Targeted metabolite levels in roots, young leaves and mature leaves of Amaranthus caudatus with and without zinc excess

Hydroponically grown Amaranthus caudatus plants were given 300 µmol/L zinc sulfate in their nutrient solution for one week, or left untreated. Roots, young leaves and mature leaves were then harvested separately. Aqueous methanol extracts were derivatized and measured by GC-MS for a panel of sugars, organic acids and amino acids. Excess zinc is toxic to plants, which respond with osmotic, antioxidant and metal-binding adjustments.

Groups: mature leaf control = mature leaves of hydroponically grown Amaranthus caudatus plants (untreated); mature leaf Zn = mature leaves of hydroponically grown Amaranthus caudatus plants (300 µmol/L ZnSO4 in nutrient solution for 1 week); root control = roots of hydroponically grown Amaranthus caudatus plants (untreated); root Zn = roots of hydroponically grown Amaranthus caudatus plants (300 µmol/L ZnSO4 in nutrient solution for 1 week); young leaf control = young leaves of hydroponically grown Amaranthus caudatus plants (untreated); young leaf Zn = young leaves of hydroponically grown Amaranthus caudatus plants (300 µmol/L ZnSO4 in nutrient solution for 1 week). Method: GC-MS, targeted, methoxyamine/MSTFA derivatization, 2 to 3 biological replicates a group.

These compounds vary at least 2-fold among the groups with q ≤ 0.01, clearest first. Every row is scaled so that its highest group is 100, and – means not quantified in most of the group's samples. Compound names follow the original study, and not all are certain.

Name	mature leaf control	mature leaf Zn	root control	root Zn	young leaf control	young leaf Zn
Aconitic acid	100	70	1	<1	42	34
Glucose	8	21	28	100	7	20
Galactose	11	38	13	100	11	29
Arabinose	51	100	19	38	63	51
Sucrose	31	76	63	71	16	100
Erythronic acid	53	100	20	38	47	56
myo-Inositol	20	32	49	100	46	91
Alanine	41	31	15	33	100	43
Pyroglutamic acid	13	28	83	66	42	100
Glycerol	25	36	66	100	24	16
Valine	52	20	57	100	57	44
Isoleucine	18	18	80	100	59	25
Malic acid	41	100	69	86	32	28
Succinic acid	100	61	58	38	89	53
Benzoic acid	100	75	58	83	67	36

Aconitic acid is concentrated in leaves, with mature leaves highest, and is barely detectable in roots. Glucose and galactose reach their highest levels in roots of zinc-treated plants, several-fold above untreated roots, which fits the proposed role of sugars in binding zinc and in osmotic adjustment.